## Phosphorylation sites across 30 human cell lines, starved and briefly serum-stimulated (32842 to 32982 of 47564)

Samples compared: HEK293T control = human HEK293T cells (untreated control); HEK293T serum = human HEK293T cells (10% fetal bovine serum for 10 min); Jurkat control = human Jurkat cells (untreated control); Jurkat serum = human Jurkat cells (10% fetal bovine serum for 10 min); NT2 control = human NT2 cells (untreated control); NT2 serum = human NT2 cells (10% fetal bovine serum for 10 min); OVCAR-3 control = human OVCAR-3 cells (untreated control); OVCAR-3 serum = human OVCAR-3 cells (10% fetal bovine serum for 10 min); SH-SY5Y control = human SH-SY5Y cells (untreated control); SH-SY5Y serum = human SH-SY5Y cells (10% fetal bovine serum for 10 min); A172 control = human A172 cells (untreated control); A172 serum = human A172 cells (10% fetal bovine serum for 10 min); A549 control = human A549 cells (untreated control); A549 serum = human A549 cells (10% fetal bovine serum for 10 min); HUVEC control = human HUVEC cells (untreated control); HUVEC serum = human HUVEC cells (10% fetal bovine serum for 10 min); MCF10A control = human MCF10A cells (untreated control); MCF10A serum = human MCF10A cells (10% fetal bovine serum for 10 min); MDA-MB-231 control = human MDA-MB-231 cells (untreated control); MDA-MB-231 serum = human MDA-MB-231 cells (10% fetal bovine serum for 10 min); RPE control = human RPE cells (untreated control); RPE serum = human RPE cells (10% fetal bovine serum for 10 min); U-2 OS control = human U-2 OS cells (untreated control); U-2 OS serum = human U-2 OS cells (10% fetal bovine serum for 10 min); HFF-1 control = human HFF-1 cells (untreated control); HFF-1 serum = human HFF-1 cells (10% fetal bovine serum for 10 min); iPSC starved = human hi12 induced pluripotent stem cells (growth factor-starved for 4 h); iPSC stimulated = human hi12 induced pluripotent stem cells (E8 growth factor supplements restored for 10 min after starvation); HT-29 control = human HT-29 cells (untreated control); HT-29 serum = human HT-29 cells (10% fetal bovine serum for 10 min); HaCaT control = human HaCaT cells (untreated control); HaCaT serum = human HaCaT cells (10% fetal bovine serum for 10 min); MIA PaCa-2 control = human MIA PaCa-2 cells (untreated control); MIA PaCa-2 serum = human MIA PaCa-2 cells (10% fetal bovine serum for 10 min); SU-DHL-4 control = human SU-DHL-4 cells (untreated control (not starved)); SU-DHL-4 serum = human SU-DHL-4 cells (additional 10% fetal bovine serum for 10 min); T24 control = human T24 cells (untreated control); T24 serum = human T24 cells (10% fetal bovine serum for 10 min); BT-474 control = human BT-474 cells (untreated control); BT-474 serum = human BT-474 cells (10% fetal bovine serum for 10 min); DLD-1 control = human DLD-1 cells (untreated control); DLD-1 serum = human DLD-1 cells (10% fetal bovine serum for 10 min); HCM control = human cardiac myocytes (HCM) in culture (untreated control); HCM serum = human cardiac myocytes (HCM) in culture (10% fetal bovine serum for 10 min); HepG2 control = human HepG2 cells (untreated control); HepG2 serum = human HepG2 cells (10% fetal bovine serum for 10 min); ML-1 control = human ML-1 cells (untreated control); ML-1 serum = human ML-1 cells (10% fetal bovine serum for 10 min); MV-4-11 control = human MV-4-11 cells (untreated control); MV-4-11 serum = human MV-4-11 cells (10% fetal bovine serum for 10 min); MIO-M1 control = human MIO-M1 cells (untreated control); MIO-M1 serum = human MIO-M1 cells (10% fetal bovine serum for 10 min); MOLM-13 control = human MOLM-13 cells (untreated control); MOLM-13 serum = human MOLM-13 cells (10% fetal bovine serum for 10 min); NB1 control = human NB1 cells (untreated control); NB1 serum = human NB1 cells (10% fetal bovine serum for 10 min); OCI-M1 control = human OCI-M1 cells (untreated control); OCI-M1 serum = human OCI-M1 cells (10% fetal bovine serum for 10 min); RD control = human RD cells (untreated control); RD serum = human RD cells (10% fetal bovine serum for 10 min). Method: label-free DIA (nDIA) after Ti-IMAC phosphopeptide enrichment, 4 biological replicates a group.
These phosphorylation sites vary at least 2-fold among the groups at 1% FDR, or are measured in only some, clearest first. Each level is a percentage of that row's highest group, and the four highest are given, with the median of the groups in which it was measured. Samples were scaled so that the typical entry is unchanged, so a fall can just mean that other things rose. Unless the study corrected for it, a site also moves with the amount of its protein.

PTPN23 S747 [Q9H3S7]: NB1 serum (100), NB1 control (54), MCF10A serum (27), T24 serum (2), median of 6 (2); TPCN1 S808 [Q9ULQ1]: ML-1 serum (100), ML-1 control (49), SU-DHL-4 serum (27), RPE serum (22), median of 14 (17); SEPTIN9 T200 [Q9UHD8]: HFF-1 control (100), HFF-1 serum (43), DLD-1 control (30), DLD-1 serum (26), median of 6 (26); PLEKHG4 S716 [Q58EX7]: NB1 serum (100), Jurkat serum (47), Jurkat control (47), NB1 control (44), median of 10 (19); PSMD7 S42 [P51665]: A172 control (100), A172 serum (63), MOLM-13 serum (60), SU-DHL-4 serum (50), median of 24 (20); RAPGEF5 S546 [Q92565]: SU-DHL-4 control (100), SU-DHL-4 serum (81), NB1 serum (23), HaCaT serum (5), median of 6 (5); DLGAP5 S812 [Q15398]: Jurkat serum (100), OVCAR-3 serum (65), iPSC stimulated (63), OCI-M1 control (57), median of 24 (39); PATJ S960 [Q8NI35]: MCF10A serum (100), HaCaT serum (60), DLD-1 serum (53), HEK293T serum (52), median of 10 (12); REV3L S2183 [O60673]: HFF-1 serum (100), OVCAR-3 serum (22), OVCAR-3 control (14), MV-4-11 serum (6), median of 8 (4); ARHGAP23 T1317 [Q9P227]: MIO-M1 control (100), ML-1 control (79), NB1 control (44), ML-1 serum (33), median of 8 (23); TAOK1 T576 [Q7L7X3]: OVCAR-3 serum (100), OVCAR-3 control (93), MIA PaCa-2 control (70), T24 control (46), median of 14 (27); GAS2L1 T664 [Q99501]: T24 control (100), OCI-M1 control (83), HFF-1 serum (50), OCI-M1 serum (47), median of 16 (23); FCHO1 S501 [O14526]: MV-4-11 control (100), SU-DHL-4 serum (96), SU-DHL-4 control (95), MV-4-11 serum (74), median of 10 (35); PGK1 T168 [P00558]: MV-4-11 serum (100), MV-4-11 control (90), MOLM-13 serum (61), MOLM-13 control (36), median of 8 (5).
CPSF1 T112 [Q10570]: RD control (100), RD serum (39), HT-29 control (2), HT-29 serum (<1); TRIM9 S44 [Q9C026]: HEK293T serum (100), MV-4-11 serum (97), RD control (78), Jurkat serum (69), median of 14 (33); SF3B1 T211 [O75533]: HEK293T control (100), HEK293T serum (98), MOLM-13 serum (98), Jurkat serum (89), median of 60 (71); KIAA1958 T96 [Q8N8K9]: A549 serum (100), A549 control (2); NCL S328 [P19338]: MOLM-13 serum (100), MOLM-13 control (87), MV-4-11 serum (40), MV-4-11 control (34), median of 10 (24); MYO1G Y72 [B0I1T2]: MV-4-11 serum (100), MV-4-11 control (42), MOLM-13 serum (2), MOLM-13 control (2); ITCH S6 [Q96J02]: BT-474 serum (100), BT-474 control (84), T24 control (73), T24 serum (47), median of 8 (36); XRCC5 S460 [P13010]: MV-4-11 serum (100), MV-4-11 control (76), Jurkat serum (16), Jurkat control (6), median of 6 (6); POLM S14 [Q9NP87]: A172 serum (100), RPE serum (24), A172 control (19), ML-1 serum (18), median of 6 (18); SLC25A46 Y64 [Q96AG3]: NB1 serum (100), NB1 control (87), MCF10A control (48), OVCAR-3 control (34), median of 10 (25); LCOR S37 [Q96JN0]: SH-SY5Y control (100), HEK293T control (56), SH-SY5Y serum (53), HEK293T serum (48), median of 8 (28); PLEKHA4 S778 [Q9H4M7]: HCM control (100), HCM serum (65), ML-1 control (14), ML-1 serum (11), median of 6 (11); TEAD4 S254 [Q15561]: iPSC stimulated (100), NT2 serum (87), NT2 control (24), iPSC starved (2); CIRBP S21 [Q14011]: SU-DHL-4 serum (100), SU-DHL-4 control (78), OCI-M1 serum (49), OCI-M1 control (40), median of 30 (19).
HEPACAM S377 [Q14CZ8]: HepG2 serum (100), HepG2 control (92), Jurkat control (5), Jurkat serum (3); SYT11 S144 [Q9BT88]: NB1 control (100), NB1 serum (96), SH-SY5Y control (7), SH-SY5Y serum (5), median of 6 (5); ATXN2 S733 [Q99700]: HFF-1 control (100), HFF-1 serum (85), RPE control (81), HUVEC control (78), median of 44 (40); TACO1 S131 [Q9BSH4]: RPE control (100), MIA PaCa-2 serum (51), MIA PaCa-2 control (46), RPE serum (40), median of 20 (25); WASHC2A S539 [Q641Q2]: MDA-MB-231 serum (100), MV-4-11 serum (89), MOLM-13 serum (78), RPE serum (75), median of 20 (43); CRKL S222 [P46109]: U-2 OS serum (100), U-2 OS control (<1); ITGB4 S771 [P16144]: MCF10A control (100), MCF10A serum (67), DLD-1 control (19), DLD-1 serum (16), median of 6 (16); SLC35G2 S4 [Q8TBE7]: SH-SY5Y control (100), T24 control (96), T24 serum (83), HEK293T control (43), median of 6 (43); NHS S292 [Q6T4R5]: A549 control (100), MDA-MB-231 control (89), DLD-1 control (54), DLD-1 serum (50), median of 8 (49); ARHGAP6 S37 [O43182]: MIO-M1 control (100), MIO-M1 serum (91), SH-SY5Y serum (64), SH-SY5Y control (52), median of 12 (29); CSNK1A1 S313 [P48729]: BT-474 control (100), BT-474 serum (98), HT-29 control (96), DLD-1 control (44), median of 8 (43); NES S320 [P48681]: RD control (100), RD serum (89), iPSC starved (11), iPSC stimulated (3); SAFB S6 [Q15424]: HepG2 control (100), HepG2 serum (79), SH-SY5Y control (72), RPE control (49), median of 14 (19); NDUFB1 S52 [O75438]: Jurkat control (100), Jurkat serum (88), MOLM-13 control (27), MOLM-13 serum (25), median of 6 (25).
PRPS1 S11 [P60891]: NT2 serum (100), NT2 control (74), HEK293T control (44), HEK293T serum (41), median of 6 (41); PFN2 S92 [P35080]: OVCAR-3 serum (100), HT-29 control (82), HT-29 serum (62), ML-1 control (55), median of 18 (30); HNF4A S167 [P41235]: HepG2 serum (100), HepG2 control (85), A549 control (32), A549 serum (30), median of 6 (30); EMSY T1201 [Q7Z589]: BT-474 control (100), BT-474 serum (87), NT2 control (72), NT2 serum (60), median of 10 (30); SCML1 S238 [Q9UN30]: HepG2 control (100), HepG2 serum (85), HEK293T serum (61), HEK293T control (48), median of 10 (13); KCNH7 S1189 [Q9NS40]: OVCAR-3 serum (100), OVCAR-3 control (73), SH-SY5Y serum (57), SH-SY5Y control (49), median of 8 (17); MLLT3 S288 [P42568]: HEK293T serum (100), DLD-1 control (69), DLD-1 serum (54), HEK293T control (40), median of 6 (40); PEPD S490 [P12955]: RD serum (100), HepG2 control (94), RD control (69), HCM control (64), median of 26 (26); KSR2 S474 [Q6VAB6]: HUVEC control (100), HUVEC serum (77), BT-474 serum (7), BT-474 control (5); ZIC3 T429 [O60481]: NT2 control (100), NT2 serum (77), iPSC starved (71), iPSC stimulated (66), median of 6 (66); RNF223 S20 [E7ERA6]: HaCaT serum (100), HaCaT control (90), BT-474 control (81), BT-474 serum (56), median of 8 (48); RASAL2 Y691 [Q9UJF2]: HaCaT control (100), HFF-1 control (84), iPSC starved (67), A549 control (45), median of 26 (15); ATAD2 S1157 [Q6PL18]: T24 serum (100), T24 control (<1); CRAMP1 S645 [Q96RY5]: HaCaT control (100), Jurkat serum (99), Jurkat control (82), SH-SY5Y control (78), median of 48 (28).
POM121C S441 [A8CG34]: MOLM-13 control (100), MOLM-13 serum (94), MV-4-11 serum (67), MV-4-11 control (65), median of 8 (63); SMC2 T1077 [O95347]: HaCaT control (100), HaCaT serum (88), MOLM-13 serum (13), MOLM-13 control (11), median of 6 (11); NCOR2 S1073 [Q9Y618]: HFF-1 serum (100), MIO-M1 control (29), HT-29 control (22), HCM serum (12), median of 10 (6); ANK3 S2009 [Q12955]: HCM control (100), HCM serum (84), OVCAR-3 control (15), OVCAR-3 serum (15), median of 6 (15); HSPH1 S468 [Q92598]: SU-DHL-4 control (100), SU-DHL-4 serum (68), MOLM-13 serum (24), MOLM-13 control (22), median of 10 (10); ZNF511 S199 [Q8NB15]: OCI-M1 control (100), OCI-M1 serum (97), U-2 OS serum (83), Jurkat serum (76), median of 12 (51); EFTUD2 T395 [Q15029]: T24 serum (100), T24 control (12), HFF-1 serum (6), MCF10A control (5), median of 6 (5); CYREN S125 [Q9BWK5]: OCI-M1 control (100), OCI-M1 serum (76), ML-1 control (75), MCF10A serum (38), median of 6 (38); METTL3 T57 [Q86U44]: Jurkat control (100), Jurkat serum (<1); TNS4 S82 [Q8IZW8]: MCF10A serum (100), DLD-1 control (46), MCF10A control (43), DLD-1 serum (43), median of 8 (32); POM121 S345 [Q96HA1]: HEK293T control (100), HEK293T serum (96), Jurkat control (86), Jurkat serum (58), median of 6 (58); MTUS1 S799 [Q9ULD2]: A549 control (100), DLD-1 control (76), A549 serum (64), DLD-1 serum (62), median of 12 (33); KDM3B S1251 [Q7LBC6]: ML-1 serum (100), iPSC stimulated (97), SH-SY5Y serum (82), SH-SY5Y control (67), median of 12 (20); PSMD4 T364 [P55036]: iPSC starved (100), iPSC stimulated (72), SU-DHL-4 serum (36), DLD-1 control (35), median of 20 (15).
TP53BP1 S360 [Q12888]: U-2 OS serum (100), A172 serum (41), OVCAR-3 serum (26), RPE serum (22), median of 12 (10); DPYSL4 S537 [O14531]: NB1 serum (100), NB1 control (66), SH-SY5Y serum (32), SH-SY5Y control (31), median of 6 (31); SYNJ2 T1212 [O15056]: HUVEC serum (100), HepG2 serum (91), HepG2 control (80), RPE serum (58), median of 10 (23); APC T2514 [P25054]: HaCaT control (100), HepG2 control (53), HepG2 serum (42), HaCaT serum (39), median of 12 (18); FOXK1 S295 [P85037]: MIA PaCa-2 serum (100), MIA PaCa-2 control (91), HaCaT control (76), SU-DHL-4 serum (73), median of 18 (36); LIMCH1 S207 [Q9UPQ0]: T24 serum (100), NB1 serum (86), SH-SY5Y serum (73), ML-1 control (45), median of 16 (30); NUP93 Y801 [Q8N1F7]: OCI-M1 control (100), SH-SY5Y control (30), OCI-M1 serum (21), SH-SY5Y serum (6), median of 6 (6); SYNJ2 T1220 [O15056]: HUVEC serum (100), BT-474 control (89), OCI-M1 serum (88), DLD-1 serum (72), median of 36 (19); BRD4 T299 [O60885]: OCI-M1 control (100), RPE control (41), OCI-M1 serum (41), RPE serum (10), median of 8 (8); FAM135A S636 [Q9P2D6]: U-2 OS serum (100), U-2 OS control (61), NT2 serum (41), NT2 control (9), median of 8 (8); NUDT19 S4 [A8MXV4]: SU-DHL-4 serum (100), SU-DHL-4 control (93), A172 control (5), A172 serum (4); TTC7B S196 [Q86TV6]: HEK293T control (100), HEK293T serum (73), RD control (30), OCI-M1 serum (26), median of 10 (15); TNKS1BP1 T578 [Q9C0C2]: MCF10A serum (100), OVCAR-3 control (42), NB1 control (27), NB1 serum (22), median of 8 (18); PECAM1 S729 [P16284]: HUVEC serum (100), HUVEC control (91), MV-4-11 serum (53), MV-4-11 control (43), median of 8 (34).
DUT S101 [P33316]: MV-4-11 serum (100), MV-4-11 control (63), OCI-M1 control (27), OCI-M1 serum (27), median of 8 (22); USP28 S248 [Q96RU2]: SU-DHL-4 serum (100), OCI-M1 control (72), OCI-M1 serum (68), HUVEC serum (17), median of 10 (5); GJA1 S282 [P17302]: HUVEC control (100), HUVEC serum (43), NT2 serum (10), NT2 control (3); MDN1 T5044 [Q9NU22]: iPSC starved (100), iPSC stimulated (63), RD control (5), RD serum (3); PPIG S315 [Q13427]: SU-DHL-4 control (100), ML-1 serum (98), SU-DHL-4 serum (69), OCI-M1 serum (39), median of 10 (30); AHNAK T545 [Q09666]: HUVEC control (100), HUVEC serum (87), T24 serum (15), BT-474 serum (14), median of 12 (6); KMT2D S591 [O14686]: MV-4-11 serum (100), MV-4-11 control (83), HUVEC serum (62), OCI-M1 serum (56), median of 30 (19); GLYR1 S130 [Q49A26]: SU-DHL-4 serum (100), SU-DHL-4 control (29), MOLM-13 serum (12), MOLM-13 control (9), median of 6 (9); CRHR1 S396 [P34998]: OVCAR-3 control (100), OVCAR-3 serum (76), U-2 OS control (7), U-2 OS serum (5); CENPT S8 [Q96BT3]: Jurkat control (100), SU-DHL-4 serum (94), SU-DHL-4 control (93), MIA PaCa-2 control (56), median of 8 (56); PPP1R10 S382 [Q96QC0]: MIA PaCa-2 serum (100), HaCaT serum (89), HaCaT control (86), MIA PaCa-2 control (80), median of 60 (56); CORO7 S613 [P57737]: SU-DHL-4 control (100), SU-DHL-4 serum (7), MOLM-13 control (2), MOLM-13 serum (<1); TEX2 S265 [Q8IWB9]: NB1 control (100), OVCAR-3 control (98), RD serum (91), A172 control (82), median of 16 (41); TRAF3IP3 S445 [Q9Y228]: MV-4-11 control (100), MV-4-11 serum (98), Jurkat serum (83), Jurkat control (83), median of 8 (77).
DCP1A T430 [Q9NPI6]: HUVEC control (100), SU-DHL-4 serum (49), HUVEC serum (49), HepG2 control (27), median of 12 (14); PTPN7 S134 [P35236]: Jurkat serum (100), MOLM-13 serum (28), Jurkat control (24), MOLM-13 control (13), median of 8 (10); ICE1 S892 [Q9Y2F5]: NT2 control (100), iPSC starved (87), iPSC stimulated (80), NT2 serum (41), median of 8 (31); GPRIN1 S803 [Q7Z2K8]: A549 control (100), A549 serum (55), MOLM-13 serum (12), MOLM-13 control (<1); PRRC2A S1366 [P48634]: HepG2 serum (100), HEK293T serum (92), MIA PaCa-2 control (90), MDA-MB-231 control (83), median of 36 (31); CENPC T107 [Q03188]: NT2 serum (100), OCI-M1 control (66), MV-4-11 control (50), MV-4-11 serum (41), median of 10 (28); GPR68 S353 [Q15743]: HCM serum (100), RPE serum (73), HFF-1 serum (70), HCM control (56), median of 10 (26); GABRB3 S394 [P28472]: A549 control (100), A549 serum (98), iPSC stimulated (43), iPSC starved (39), median of 6 (39); SHANK2 S897 [Q9UPX8]: NB1 serum (100), NB1 control (41), BT-474 serum (33), BT-474 control (33), median of 8 (20); FRG1 S121 [Q14331]: HepG2 control (100), OCI-M1 serum (85), OCI-M1 control (81), RD serum (72), median of 10 (54); BCR S236 [P11274]: OCI-M1 serum (100), iPSC stimulated (39), OCI-M1 control (3), iPSC starved (2); BCL2L12 S108 [Q9HB09]: OCI-M1 control (100), BT-474 control (77), SU-DHL-4 control (61), BT-474 serum (59), median of 20 (35); NRIP1 T255 [P48552]: HT-29 control (100), HT-29 serum (86), A549 serum (80), MV-4-11 serum (62), median of 6 (62); NPAT Y142 [Q14207]: iPSC starved (100), iPSC stimulated (85), MOLM-13 serum (76), T24 control (62), median of 18 (26).
PRKDC S2107 [P78527]: SU-DHL-4 control (100), SU-DHL-4 serum (66), MOLM-13 control (65), OCI-M1 control (55), median of 16 (14); ATP2B1 S338 [P20020]: A549 control (100), A549 serum (97), MOLM-13 serum (78), MV-4-11 control (57), median of 28 (23); ARHGAP30 S1067 [Q7Z6I6]: SU-DHL-4 control (100), SU-DHL-4 serum (100), MV-4-11 serum (3), MV-4-11 control (2); PRR12 S1361 [Q9ULL5]: MV-4-11 serum (100), MOLM-13 control (95), MV-4-11 control (82), MOLM-13 serum (68), median of 24 (27); ZHX2 S628 [Q9Y6X8]: HFF-1 serum (100), SU-DHL-4 control (59), RPE serum (50), SU-DHL-4 serum (44), median of 16 (23); ZNF106 Y874 [Q9H2Y7]: HaCaT control (100), U-2 OS serum (68), RPE control (63), U-2 OS control (55), median of 14 (18); RBM20 S1087 [Q5T481]: NB1 control (100), NB1 serum (79), SH-SY5Y serum (17), A549 control (5), median of 6 (5); FRY S2575 [Q5TBA9]: MV-4-11 control (100), HT-29 control (96), MV-4-11 serum (81), MOLM-13 serum (63), median of 12 (41); RIMBP3C S1322 [A6NJZ7]: Jurkat control (100), Jurkat serum (89), MV-4-11 serum (72), MV-4-11 control (63), median of 14 (29); SEPTIN2 Y17 [Q15019]: MV-4-11 serum (100), MV-4-11 control (99), SU-DHL-4 control (55), SU-DHL-4 serum (53), median of 10 (20); PHACTR4 S228 [Q8IZ21]: DLD-1 control (100), DLD-1 serum (95), T24 control (85), SH-SY5Y serum (63), median of 20 (28); DEPDC5 S496 [O75140]: NB1 control (100), SH-SY5Y control (99), HT-29 serum (99), SH-SY5Y serum (90), median of 20 (50); PAN3 S226 [Q58A45]: SU-DHL-4 serum (100), SU-DHL-4 control (73), MOLM-13 serum (31), MOLM-13 control (25), median of 8 (4); PKP4 S395 [Q99569]: MCF10A serum (100), HFF-1 serum (76), HCM serum (73), ML-1 serum (73), median of 18 (14).
CENPF S2417 [P49454]: OCI-M1 control (100), OCI-M1 serum (75), Jurkat serum (68), BT-474 control (64), median of 10 (31); XPC S884 [Q01831]: U-2 OS serum (100), iPSC stimulated (35), OCI-M1 serum (24), A172 serum (23), median of 30 (7); DLG3 Y673 [Q92796]: BT-474 serum (100), BT-474 control (82), MCF10A serum (17), MCF10A control (10), median of 6 (10); PHF20 S880 [Q9BVI0]: OCI-M1 serum (100), OCI-M1 control (55), iPSC stimulated (34), OVCAR-3 serum (29), median of 10 (12); LYN S187 [P07948]: SU-DHL-4 control (100), SU-DHL-4 serum (71), MOLM-13 serum (48), MOLM-13 control (28), median of 10 (8); NCOA3 S645 [Q9Y6Q9]: MV-4-11 serum (100), MV-4-11 control (67), MOLM-13 serum (14), MOLM-13 control (2); PCM1 S1995 [Q15154]: MOLM-13 serum (100), MOLM-13 control (75), OCI-M1 serum (50), MV-4-11 serum (47), median of 18 (26); FLNC S1728 [Q14315]: MIO-M1 control (100), MIO-M1 serum (70), HUVEC serum (38), HUVEC control (37), median of 14 (13); ITPKB S544 [P27987]: RD serum (100), RD control (90), SU-DHL-4 serum (45), SU-DHL-4 control (43), median of 6 (43); CNNM3 S691 [Q8NE01]: MIO-M1 control (100), HaCaT serum (64), MIO-M1 serum (51), HCM serum (34), median of 18 (17); PSMA5 S172 [P28066]: HepG2 control (100), iPSC stimulated (90), OCI-M1 serum (80), OCI-M1 control (65), median of 14 (45); NHSL1 S306 [Q5SYE7]: HT-29 control (100), MOLM-13 serum (9), HT-29 serum (4), MOLM-13 control (<1); REL S34 [Q04864]: SU-DHL-4 control (100), SU-DHL-4 serum (93), MCF10A serum (3), MCF10A control (2); CIAPIN1 S177 [Q6FI81]: MV-4-11 control (100), MV-4-11 serum (92), ML-1 serum (71), MOLM-13 serum (64), median of 14 (43).
SRFBP1 S349 [Q8NEF9]: OVCAR-3 serum (100), DLD-1 serum (52), OVCAR-3 control (49), T24 control (38), median of 22 (12).